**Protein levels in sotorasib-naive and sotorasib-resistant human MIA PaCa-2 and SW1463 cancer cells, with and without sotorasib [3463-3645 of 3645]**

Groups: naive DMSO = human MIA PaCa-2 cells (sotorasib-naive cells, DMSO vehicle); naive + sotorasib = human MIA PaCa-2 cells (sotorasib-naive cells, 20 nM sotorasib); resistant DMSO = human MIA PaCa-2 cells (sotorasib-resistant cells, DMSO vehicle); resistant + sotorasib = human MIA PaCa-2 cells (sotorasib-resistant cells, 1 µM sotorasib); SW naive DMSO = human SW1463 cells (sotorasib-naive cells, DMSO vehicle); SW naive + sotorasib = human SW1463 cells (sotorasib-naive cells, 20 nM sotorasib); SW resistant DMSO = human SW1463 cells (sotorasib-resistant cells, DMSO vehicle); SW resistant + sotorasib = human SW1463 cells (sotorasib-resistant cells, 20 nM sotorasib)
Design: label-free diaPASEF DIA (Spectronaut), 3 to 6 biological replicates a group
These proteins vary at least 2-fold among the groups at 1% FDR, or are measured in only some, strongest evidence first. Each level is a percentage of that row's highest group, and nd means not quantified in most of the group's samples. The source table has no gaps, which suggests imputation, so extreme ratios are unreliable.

| gene | protein id | name | naive DMSO | naive + sotorasib | resistant DMSO | resistant + sotorasib | SW naive DMSO | SW naive + sotorasib | SW resistant DMSO | SW resistant + sotorasib |
| --- | --- | --- | --- | --- | --- | --- | --- | --- | --- | --- |
| ATP10B | A0A2R8YDI5 | Phospholipid-transporting ATPase | 54 | 61 | 47 | 59 | 63 | 100 | 78 | 99 |
| DDX54 | Q8TDD1 | ATP-dependent RNA helicase DDX54 | 100 | 87 | 97 | 65 | 43 | 39 | 48 | 48 |
| OBI1 | Q5W0B1 | ORC ubiquitin ligase 1 | 68 | 40 | 67 | 47 | 62 | 56 | 100 | 66 |
| MECOM | Q03112 | Histone-lysine N-methyltransferase MECOM | 78 | 49 | 75 | 53 | 100 | 76 | 79 | 92 |
| RPS29 | P62273 | Small ribosomal subunit protein uS14 | 86 | 90 | 100 | 75 | 50 | 41 | 58 | 55 |
| CCDC9 | Q9Y3X0 | Coiled-coil domain-containing protein 9 | 48 | 50 | 55 | 40 | 86 | 89 | 100 | 60 |
| JADE3 | Q92613 | Protein Jade-3 | 88 | 64 | 100 | 89 | 47 | 45 | 53 | 49 |
| ESRRA | P11474 | Steroid hormone receptor ERR1 | 76 | 41 | 77 | 46 | 78 | 91 | 79 | 100 |
| CDK1 | P06493 | Cyclin-dependent kinase 1 | 100 | 55 | 96 | 43 | 45 | 42 | 51 | 51 |
| CSNK1A1 | A0A5F9W493 | Casein kinase 1 alpha 1 | 100 | 71 | 97 | 65 | 47 | 46 | 48 | 49 |
| ENAH | Q8N8S7 | Protein enabled homolog | 67 | 94 | 83 | 100 | 54 | 46 | 60 | 48 |
| NGDN | Q8NEJ9 | Neuroguidin | 100 | 60 | 86 | 53 | 51 | 40 | 41 | 49 |
| AACS | Q86V21 | Acetoacetyl-CoA synthetase | 46 | 88 | 49 | 81 | 100 | 96 | 87 | 84 |
| KPNA6 | O60684 | Importin subunit alpha-7 | 100 | 88 | 98 | 70 | 54 | 54 | 46 | 52 |
| PDPR | Q8NCN5 | Pyruvate dehydrogenase phosphatase regulatory subunit, mitochondrial | 92 | 76 | 100 | 99 | 43 | 55 | 50 | 60 |
| SLC35A4 | L0R6Q1 | SLC35A4 upstream open reading frame protein | 78 | 62 | 82 | 100 | 50 | 62 | 55 | 58 |
| FAM8A1 | Q9UBU6 | Protein FAM8A1 | 52 | 42 | 45 | 56 | 100 | 84 | 84 | 88 |
| WASL | O00401 | Actin nucleation-promoting factor WASL | 46 | 59 | 45 | 70 | 76 | 100 | 75 | 80 |
| AP1B1 | Q10567 | AP-1 complex subunit beta-1 | 53 | 59 | 45 | 58 | 64 | 100 | 62 | 61 |
| LRSAM1 | Q6UWE0 | E3 ubiquitin-protein ligase LRSAM1 | 49 | 91 | 43 | 91 | 99 | 81 | 100 | 92 |
| EXOSC1 | Q9Y3B2 | Exosome complex component CSL4 | 100 | 58 | 100 | 52 | 47 | 59 | 50 | 49 |
| NDUFAF5 | Q5TEU4 | Arginine-hydroxylase NDUFAF5, mitochondrial | 62 | 46 | 64 | 49 | 100 | 84 | 86 | 99 |
| SLC29A1 | Q99808 | Equilibrative nucleoside transporter 1 | 92 | 47 | 100 | 43 | 46 | 62 | 41 | 61 |
| UAP1L1 | Q3KQV9 | UDP-N-acetylhexosamine pyrophosphorylase-like protein 1 | 57 | 76 | 49 | 100 | 52 | 48 | 52 | 61 |
| CDK13 | Q14004 | Cyclin-dependent kinase 13 | 100 | 76 | 99 | 83 | 52 | 55 | 52 | 49 |
| MCCC1 | Q96RQ3 | Methylcrotonoyl-CoA carboxylase subunit alpha, mitochondrial | 45 | 66 | 49 | 100 | 75 | 87 | 58 | 72 |
| MGAT4B | Q9UQ53 | Alpha-1,3-mannosyl-glycoprotein 4-beta-N-acetylglucosaminyltransferase B | 49 | 54 | 55 | 66 | 89 | 66 | 85 | 100 |
| HTT | P42858 | Huntingtin | 49 | 81 | 51 | 100 | 78 | 55 | 75 | 79 |
| RIOX2 | Q8IUF8 | Ribosomal oxygenase 2 | 77 | 55 | 86 | 46 | 100 | 62 | 88 | 94 |
| AKT2 | P31751 | RAC-beta serine/threonine-protein kinase | 66 | 100 | 65 | 90 | 51 | 45 | 48 | 54 |
| KIF21A | Q7Z4S6 | Kinesin-like protein KIF21A | 50 | 59 | 47 | 53 | 100 | 69 | 76 | 93 |
| COPG1 | Q9Y678 | Coatomer subunit gamma-1 | 56 | 59 | 49 | 65 | 85 | 100 | 81 | 83 |
| ATP5MK | Q96IX5 | ATP synthase F(0) complex subunit k, mitochondrial | 95 | 76 | 85 | 100 | 46 | 50 | 47 | 56 |
| WASHC4 | Q2M389 | WASH complex subunit 4 | 51 | 69 | 49 | 74 | 97 | 86 | 100 | 93 |
| PWP2 | Q15269 | Periodic tryptophan protein 2 homolog | 100 | 59 | 91 | 55 | 46 | 43 | 44 | 45 |
| NMNAT1 | Q9HAN9 | Nicotinamide/nicotinic acid mononucleotide adenylyltransferase 1 | 48 | 77 | 55 | 100 | 73 | 55 | 57 | 79 |
| PRPF40A | O75400 | Pre-mRNA-processing factor 40 homolog A | 99 | 60 | 100 | 59 | 46 | 53 | 45 | 43 |
| SLC25A40 | Q8TBP6 | Mitochondrial glutathione transporter SLC25A40 | 82 | 83 | 87 | 100 | 51 | 56 | 43 | 49 |
| WDR33 | Q9C0J8 | pre-mRNA 3' end processing protein WDR33 | 83 | 67 | 100 | 63 | 45 | 43 | 49 | 43 |
| FASTKD1 | Q53R41 | FAST kinase domain-containing protein 1, mitochondrial | 60 | 44 | 60 | 42 | 100 | 79 | 98 | 90 |
| SUCLG2 | Q96I99 | Succinate--CoA ligase [GDP-forming] subunit beta, mitochondrial | 43 | 43 | 45 | 63 | 72 | 100 | 42 | 49 |
| ADAR | P55265 | Double-stranded RNA-specific adenosine deaminase | 93 | 76 | 100 | 100 | 48 | 49 | 47 | 50 |
| NLRP2 | Q9NX02 | NACHT, LRR and PYD domains-containing protein 2 | 43 | 54 | 41 | 59 | 100 | 82 | 64 | 72 |
| DDX52 | Q9Y2R4 | Probable ATP-dependent RNA helicase DDX52 | 86 | 76 | 100 | 74 | 43 | 43 | 46 | 47 |
| PRPF6 | O94906 | Pre-mRNA-processing factor 6 | 100 | 61 | 89 | 67 | 55 | 50 | 50 | 51 |
| RRM2B | Q7LG56 | Ribonucleoside-diphosphate reductase subunit M2 B | 49 | 50 | 48 | 44 | 73 | 100 | 80 | 71 |
| UBA5 | Q9GZZ9 | Ubiquitin-like modifier-activating enzyme 5 | 56 | 54 | 47 | 46 | 100 | 93 | 74 | 74 |
| SCAMP3 | O14828 | Secretory carrier-associated membrane protein 3 | 100 | 66 | 91 | 84 | 48 | 58 | 59 | 51 |
| NOP10 | Q9NPE3 | H/ACA ribonucleoprotein complex subunit 3 | 93 | 63 | 100 | 55 | 51 | 45 | 47 | 56 |
| RHBDF2 | Q6PJF5 | Inactive rhomboid protein 2 | 48 | 49 | 52 | 51 | 77 | 76 | 85 | 100 |
| ACO2 | Q99798 | Aconitate hydratase, mitochondrial | 68 | 71 | 65 | 100 | 58 | 57 | 46 | 53 |
| ETV3 | P41162 | ETS translocation variant 3 | 61 | 42 | 65 | 48 | 90 | 100 | 88 | 77 |
| BNIP1 | Q12981 | Vesicle transport protein SEC20 | 49 | 59 | 50 | 73 | 100 | 80 | 89 | 86 |
| MAN2A1 | Q16706 | Alpha-mannosidase 2 | 71 | 77 | 76 | 100 | 50 | 43 | 41 | 41 |
| HAX1 | O00165 | HCLS1-associated protein X-1 | 89 | 64 | 100 | 62 | 42 | 44 | 45 | 51 |
| SAMD4B | Q5PRF9 | Protein Smaug homolog 2 | 100 | 85 | 78 | 72 | 53 | 45 | 49 | 50 |
| ICMT | O60725 | Protein-S-isoprenylcysteine O-methyltransferase | 85 | 71 | 100 | 87 | 49 | 47 | 43 | 60 |
| TIMM21 | Q9BVV7 | Mitochondrial import inner membrane translocase subunit Tim21 | 100 | 71 | 97 | 95 | 45 | 42 | 45 | 43 |
| TTC22 | Q5TAA0 | Tetratricopeptide repeat protein 22 | 91 | 42 | 88 | 42 | 100 | 59 | 100 | 77 |
| CDC123 | O75794 | Translation initiation factor eIF2 assembly protein | 100 | 66 | 81 | 43 | 79 | 41 | 90 | 76 |
| EHHADH | Q08426 | Peroxisomal bifunctional enzyme | 47 | 70 | 51 | 100 | 96 | 84 | 69 | 79 |
| LDAH | B5MDU6 | Lipid droplet-associated hydrolase | 47 | 83 | 46 | 100 | 85 | 92 | 85 | 73 |
| POGK | Q9P215 | Pogo transposable element with KRAB domain | 90 | 64 | 100 | 62 | 57 | 52 | 42 | 55 |
| BCLAF1 | Q9NYF8 | Bcl-2-associated transcription factor 1 | 96 | 71 | 100 | 74 | 58 | 63 | 50 | 46 |
| YTHDF2 | Q9Y5A9 | YTH domain-containing family protein 2 | 100 | 74 | 89 | 57 | 56 | 50 | 54 | 56 |
| MLXIP | Q9HAP2 | MLX-interacting protein | 55 | 44 | 55 | 44 | 100 | 70 | 65 | 68 |
| PRR15 | Q8IV56 | Proline-rich protein 15 | 51 | 43 | 47 | 43 | 48 | 79 | 100 | 62 |
| PTPN12 | Q05209 | Tyrosine-protein phosphatase non-receptor type 12 | 100 | 94 | 82 | 64 | 54 | 47 | 67 | 57 |
| ITGB5 | P18084 | Integrin beta-5 | 47 | 71 | 54 | 95 | 69 | 76 | 100 | 97 |
| ARL14EP | Q8N8R7 | ARL14 effector protein | 86 | 81 | 92 | 100 | 44 | 46 | 55 | 50 |
| VPS72 | Q15906 | Vacuolar protein sorting-associated protein 72 homolog | 87 | 52 | 100 | 53 | 52 | 48 | 44 | 48 |
| RTTN | Q86VV8 | Rotatin | 100 | 76 | 90 | 57 | 50 | 45 | 46 | 51 |
| SIRT2 | Q8IXJ6 | NAD-dependent protein deacetylase sirtuin-2 | 46 | 90 | 43 | 100 | 66 | 52 | 54 | 57 |
| KIFAP3 | Q92845 | Kinesin-associated protein 3 | 42 | 63 | 43 | 60 | 100 | 82 | 83 | 80 |
| TUBB | P07437 | Tubulin beta chain | 91 | 76 | 100 | 74 | 48 | 74 | 48 | 45 |
| MARCHF7 | Q9H992 | E3 ubiquitin-protein ligase MARCHF7 | 100 | 69 | 94 | 70 | 54 | 44 | 45 | 58 |
| WIZ | A0A669KAV7 | WIZ zinc finger | 94 | 69 | 100 | 66 | 51 | 56 | 51 | 46 |
| SAMD1 | Q6SPF0 | Sterile alpha motif domain-containing protein 1 | 95 | 61 | 100 | 75 | 53 | 45 | 47 | 49 |
| TGDS | O95455 | dTDP-D-glucose 4,6-dehydratase | 42 | 64 | 42 | 51 | 100 | 63 | 96 | 67 |
| POLR3F | A0A8V8TLI4 | DNA-directed RNA polymerase III subunit RPC6 | 79 | 51 | 79 | 46 | 91 | 73 | 100 | 85 |
| MAGOHB | Q96A72 | Protein mago nashi homolog 2 | 100 | 65 | 95 | 53 | 62 | 61 | 47 | 61 |
| ORC4 | O43929 | Origin recognition complex subunit 4 | 100 | 78 | 93 | 71 | 72 | 49 | 63 | 62 |
| FCHSD2 | O94868 | F-BAR and double SH3 domains protein 2 | 96 | 84 | 92 | 100 | 44 | 44 | 43 | 47 |
| MSRA | Q9UJ68 | Mitochondrial peptide methionine sulfoxide reductase | 71 | 90 | 56 | 100 | 69 | 71 | 55 | 50 |
| ZNF652 | Q9Y2D9 | Zinc finger protein 652 | 55 | 42 | 53 | 42 | 67 | 100 | 65 | 73 |
| COPS7B | Q9H9Q2 | COP9 signalosome complex subunit 7b | 84 | 100 | 73 | 78 | 56 | 54 | 52 | 47 |
| RRAGC | Q9HB90 | Ras-related GTP-binding protein C | 52 | 73 | 46 | 100 | 55 | 54 | 49 | 58 |
| NUP98 | P52948 | Nuclear pore complex protein Nup98-Nup96 | 94 | 65 | 100 | 69 | 51 | 52 | 51 | 48 |
| FUNDC1 | Q8IVP5 | FUN14 domain-containing protein 1 | 60 | 42 | 54 | 50 | 86 | 73 | 100 | 92 |
| ZNF318 | Q5VUA4 | Zinc finger protein 318 | 83 | 71 | 100 | 78 | 50 | 63 | 66 | 54 |
| USP48 | Q86UV5 | Ubiquitin carboxyl-terminal hydrolase 48 | 48 | 63 | 52 | 64 | 100 | 85 | 79 | 88 |
| TFAP4 | Q01664 | Transcription factor AP-4 | 70 | 46 | 65 | 45 | 84 | 66 | 100 | 82 |
| AP3S1 | Q92572 | AP-3 complex subunit sigma-1 | 47 | 62 | 50 | 75 | 76 | 100 | 81 | 81 |
| SNAPC2 | Q13487 | snRNA-activating protein complex subunit 2 | 97 | 45 | 100 | 43 | 55 | 68 | 77 | 52 |
| UTP3 | Q9NQZ2 | Something about silencing protein 10 | 100 | 84 | 99 | 68 | 61 | 48 | 50 | 45 |
| PDE8A | O60658 | High affinity cAMP-specific and IBMX-insensitive 3',5'-cyclic phosphodiesterase 8A | 60 | 100 | 55 | 71 | 44 | 44 | 48 | 43 |
| MRTO4 | Q9UKD2 | mRNA turnover protein 4 homolog | 100 | 55 | 93 | 49 | 62 | 57 | 52 | 57 |
| SNAP23 | O00161 | Synaptosomal-associated protein 23 | 55 | 75 | 61 | 100 | 48 | 64 | 63 | 54 |
| EBNA1BP2 | Q99848 | Probable rRNA-processing protein EBP2 | 90 | 62 | 100 | 46 | 52 | 62 | 57 | 55 |
| TOMM40 | O96008 | Mitochondrial import receptor subunit TOM40 homolog | 100 | 71 | 92 | 75 | 46 | 49 | 46 | 52 |
| CYP3A4 | P08684 | Cytochrome P450 3A4 | 43 | 52 | 44 | 51 | 58 | 100 | 69 | 76 |
| DAZAP1 | Q96EP5 | DAZ-associated protein 1 | 100 | 66 | 95 | 65 | 44 | 63 | 55 | 56 |
| NOL7 | Q9UMY1 | U3 small nucleolar RNA-associated protein NOL7 | 95 | 59 | 100 | 57 | 45 | 55 | 50 | 44 |
| EZR | P15311 | Ezrin | 100 | 80 | 95 | 93 | 47 | 66 | 55 | 51 |
| IRF3 | Q14653 | Interferon regulatory factor 3 | 72 | 100 | 70 | 86 | 49 | 52 | 46 | 46 |
| CNOT7 | Q9UIV1 | CCR4-NOT transcription complex subunit 7 | 60 | 57 | 54 | 45 | 100 | 97 | 84 | 88 |
| WDR5 | P61964 | WD repeat-containing protein 5 | 92 | 69 | 100 | 73 | 47 | 78 | 49 | 49 |
| NCAPD2 | Q15021 | Condensin complex subunit 1 | 100 | 59 | 92 | 45 | 79 | 61 | 73 | 68 |
| EXOC3 | O60645 | Exocyst complex component 3 | 46 | 61 | 53 | 70 | 100 | 80 | 89 | 94 |
| LAMTOR5 | O43504 | Ragulator complex protein LAMTOR5 | 44 | 59 | 47 | 58 | 48 | 100 | 94 | 56 |
| UBXN6 | Q9BZV1 | UBX domain-containing protein 6 | 49 | 83 | 45 | 100 | 70 | 63 | 78 | 88 |
| DPH2 | Q9BQC3 | 2-(3-amino-3-carboxypropyl)histidine synthase subunit 2 | 100 | 76 | 85 | 49 | 84 | 46 | 57 | 60 |
| EIF2B1 | Q14232 | Translation initiation factor eIF2B subunit alpha | 57 | 80 | 49 | 62 | 96 | 100 | 84 | 89 |
| TIAL1 | Q01085 | Nucleolysin TIAR | 100 | 78 | 96 | 77 | 77 | 47 | 67 | 71 |
| RBM45 | Q8IUH3 | RNA-binding protein 45 | 100 | 74 | 89 | 79 | 47 | 45 | 44 | 49 |
| MASTL | Q96GX5 | Serine/threonine-protein kinase greatwall | 92 | 52 | 100 | 50 | 53 | 46 | 56 | 50 |
| RAB11FIP4 | Q86YS3 | Rab11 family-interacting protein 4 | 52 | 49 | 53 | 53 | 87 | 100 | 98 | 82 |
| MTMR9 | Q96QG7 | Myotubularin-related protein 9 | 71 | 100 | 63 | 99 | 48 | 43 | 50 | 47 |
| SEC22B | O75396 | Vesicle-trafficking protein SEC22b | 50 | 75 | 61 | 100 | 70 | 74 | 54 | 61 |
| MRPS12 | O15235 | Small ribosomal subunit protein uS12m | 46 | 46 | 58 | 43 | 83 | 100 | 91 | 88 |
| HIBADH | P31937 | 3-hydroxyisobutyrate dehydrogenase, mitochondrial | 57 | 66 | 57 | 100 | 47 | 50 | 45 | 57 |
| SLC26A2 | P50443 | Sulfate transporter | 71 | 53 | 86 | 100 | 51 | 61 | 53 | 45 |
| SLC4A1AP | Q9BWU0 | Kanadaptin | 100 | 65 | 100 | 70 | 61 | 70 | 65 | 48 |
| ACVR2A | P27037 | Activin receptor type-2A | 64 | 49 | 65 | 62 | 91 | 91 | 88 | 100 |
| PRRC2C | Q9Y520 | Protein PRRC2C | 84 | 60 | 100 | 59 | 48 | 67 | 61 | 45 |
| RPAP3 | Q9H6T3 | RNA polymerase II-associated protein 3 | 71 | 56 | 55 | 45 | 90 | 63 | 100 | 80 |
| SYMPK | Q92797 | Symplekin | 100 | 76 | 100 | 73 | 55 | 47 | 54 | 51 |
| GLB1 | P16278 | Beta-galactosidase | 47 | 56 | 54 | 93 | 67 | 100 | 84 | 91 |
| CGNL1 | Q0VF96 | Cingulin-like protein 1 | 100 | 79 | 99 | 82 | 67 | 49 | 57 | 53 |
| ITPRID2 | P28290 | Protein ITPRID2 | 59 | 46 | 72 | 53 | 71 | 56 | 100 | 81 |
| UPF3B | Q9BZI7 | Regulator of nonsense transcripts 3B | 88 | 100 | 81 | 74 | 55 | 50 | 52 | 51 |
| RAPGEFL1 | Q9UHV5 | Rap guanine nucleotide exchange factor-like 1 | 55 | 47 | 47 | 55 | 100 | 78 | 82 | 93 |
| PUS3 | Q9BZE2 | tRNA pseudouridine(38/39) synthase | 57 | 68 | 46 | 64 | 100 | 83 | 81 | 92 |
| ZFP62 | Q8NB50 | Zinc finger protein 62 homolog | 55 | 57 | 69 | 50 | 100 | 71 | 90 | 92 |
| SLC38A10 | Q9HBR0 | Solute carrier family 38 member 10 | 46 | 61 | 60 | 100 | 46 | 57 | 51 | 46 |
| UBTF | P17480 | Nucleolar transcription factor 1 | 94 | 83 | 100 | 81 | 62 | 46 | 52 | 52 |
| DPH1 | Q9BZG8 | 2-(3-amino-3-carboxypropyl)histidine synthase subunit 1 | 100 | 92 | 79 | 54 | 88 | 48 | 56 | 65 |
| PTBP1 | P26599 | Polypyrimidine tract-binding protein 1 | 97 | 71 | 100 | 72 | 50 | 55 | 48 | 50 |
| SAP130 | Q9H0E3 | Histone deacetylase complex subunit SAP130 | 93 | 70 | 100 | 73 | 49 | 63 | 61 | 54 |
| KHDC4 | Q7Z7F0 | KH homology domain-containing protein 4 | 65 | 46 | 79 | 46 | 80 | 68 | 100 | 65 |
| KHSRP | Q92945 | Far upstream element-binding protein 2 | 95 | 70 | 100 | 66 | 48 | 65 | 57 | 45 |
| MYO9B | Q13459 | Unconventional myosin-IXb | 69 | 100 | 70 | 98 | 48 | 50 | 50 | 49 |
| TTF1 | Q15361 | Transcription termination factor 1 | 100 | 69 | 92 | 59 | 51 | 48 | 55 | 59 |
| GBP1 | P32455 | Guanylate-binding protein 1 | 54 | 81 | 46 | 79 | 81 | 97 | 90 | 100 |
| KIFBP | Q96EK5 | KIF-binding protein | 97 | 100 | 81 | 75 | 70 | 49 | 58 | 62 |
| TUT1 | Q9H6E5 | Speckle targeted PIP5K1A-regulated poly(A) polymerase | 100 | 62 | 86 | 47 | 85 | 56 | 74 | 74 |
| PDE3B | Q13370 | cGMP-inhibited 3',5'-cyclic phosphodiesterase 3B | 65 | 66 | 83 | 100 | 58 | 45 | 52 | 58 |
| CEACAM1 | P13688 | Cell adhesion molecule CEACAM1 | 48 | 48 | 46 | 48 | 76 | 100 | 91 | 87 |
| ARHGAP35 | Q9NRY4 | Rho GTPase-activating protein 35 | 68 | 100 | 63 | 90 | 60 | 46 | 52 | 54 |
| PPP1R13B | A0A3B3ISJ2 | Protein phosphatase 1 regulatory subunit 13B | 52 | 55 | 49 | 64 | 91 | 77 | 100 | 63 |
| FTSJ3 | Q8IY81 | pre-rRNA 2'-O-ribose RNA methyltransferase FTSJ3 | 100 | 79 | 83 | 79 | 46 | 51 | 48 | 45 |
| ORC5 | O43913 | Origin recognition complex subunit 5 | 100 | 79 | 98 | 77 | 64 | 48 | 64 | 61 |
| NUP107 | P57740 | Nuclear pore complex protein Nup107 | 100 | 62 | 95 | 66 | 63 | 49 | 49 | 53 |
| MIF4GD | A9UHW6 | MIF4G domain-containing protein | 46 | 97 | 49 | 100 | 77 | 77 | 70 | 69 |
| CBR1 | P16152 | Carbonyl reductase [NADPH] 1 | 62 | 79 | 46 | 77 | 98 | 100 | 77 | 83 |
| GABARAPL2 | P60520 | Gamma-aminobutyric acid receptor-associated protein-like 2 | 100 | 100 | 92 | 88 | 47 | 83 | 56 | 58 |
| DHX8 | Q14562 | ATP-dependent RNA helicase DHX8 | 95 | 61 | 100 | 62 | 58 | 48 | 51 | 54 |
| ACVR1B | P36896 | Activin receptor type-1B | 47 | 56 | 49 | 54 | 69 | 100 | 68 | 91 |
| JPT2 | Q9H910 | Jupiter microtubule associated homolog 2 | 48 | 50 | 65 | 50 | 59 | 96 | 100 | 63 |
| RPUSD3 | Q6P087 | Mitochondrial mRNA pseudouridine synthase RPUSD3 | 53 | 48 | 56 | 49 | 86 | 78 | 100 | 94 |
| CFTR | P13569 | Cystic fibrosis transmembrane conductance regulator | 56 | 66 | 48 | 66 | 98 | 100 | 88 | 60 |
| CDK16 | Q00536 | Cyclin-dependent kinase 16 | 93 | 78 | 100 | 79 | 64 | 48 | 58 | 68 |
| TRIM27 | P14373 | Zinc finger protein RFP | 100 | 78 | 85 | 68 | 59 | 53 | 49 | 48 |
| MPC1 | Q9Y5U8 | Mitochondrial pyruvate carrier 1 | 63 | 49 | 57 | 51 | 100 | 95 | 99 | 92 |
| NSMCE1 | Q8WV22 | Non-structural maintenance of chromosomes element 1 homolog | 83 | 64 | 100 | 54 | 58 | 46 | 59 | 56 |
| PPP2R1B | P30154 | Serine/threonine-protein phosphatase 2A 65 kDa regulatory subunit A beta isoform | 100 | 52 | 76 | 48 | 62 | 55 | 67 | 55 |
| RRP12 | Q5JTH9 | RRP12-like protein | 97 | 79 | 100 | 66 | 48 | 49 | 52 | 52 |
| SNRPN | P63162 | Small nuclear ribonucleoprotein-associated protein N | 97 | 70 | 100 | 79 | 48 | 94 | 46 | 49 |
| GCNT1 | Q02742 | Beta-1,3-galactosyl-O-glycosyl-glycoprotein beta-1,6-N-acetylglucosaminyltransferase | 52 | 58 | 49 | 52 | 78 | 81 | 80 | 100 |
| LRRC59 | Q96AG4 | Leucine-rich repeat-containing protein 59 | 100 | 51 | 89 | 62 | 51 | 55 | 46 | 47 |
| BUB1 | O43683 | Mitotic checkpoint serine/threonine-protein kinase BUB1 | 91 | 48 | 100 | 47 | 59 | 47 | 50 | 58 |
| DBR1 | Q9UK59 | Lariat debranching enzyme | 57 | 56 | 54 | 49 | 100 | 89 | 91 | 87 |
| TRIM41 | Q8WV44 | E3 ubiquitin-protein ligase TRIM41 | 63 | 53 | 77 | 50 | 100 | 73 | 96 | 92 |
| SH3D19 | A0A0U1RQE4 | SH3 domain containing 19 | 54 | 53 | 50 | 57 | 82 | 100 | 92 | 68 |
| DUS1L | Q6P1R4 | tRNA-dihydrouridine(16/17) synthase [NAD(P)(+)]-like | 56 | 74 | 55 | 48 | 100 | 71 | 94 | 81 |
| NPLOC4 | Q8TAT6 | Nuclear protein localization protein 4 homolog | 100 | 89 | 86 | 89 | 75 | 48 | 67 | 66 |
| C19orf47 | A0A804HLH2 | Chromosome 19 open reading frame 47 | 100 | 66 | 89 | 74 | 50 | 59 | 57 | 47 |
| PDE4DIP | Q5VU43 | Myomegalin | 54 | 48 | 58 | 58 | 89 | 100 | 70 | 71 |
| DPP9 | Q86TI2 | Dipeptidyl peptidase 9 | 100 | 84 | 85 | 56 | 71 | 48 | 70 | 77 |
| TMEM179B | Q7Z7N9 | Transmembrane protein 179B | 60 | 52 | 50 | 59 | 94 | 91 | 100 | 77 |
| CAPN15 | O75808 | Calpain-15 | 67 | 51 | 60 | 49 | 90 | 90 | 100 | 85 |
| CHMP2A | O43633 | Charged multivesicular body protein 2a | 55 | 93 | 49 | 100 | 85 | 96 | 95 | 91 |
| TAMM41 | Q96BW9 | Phosphatidate cytidylyltransferase, mitochondrial | 55 | 50 | 53 | 56 | 74 | 65 | 86 | 100 |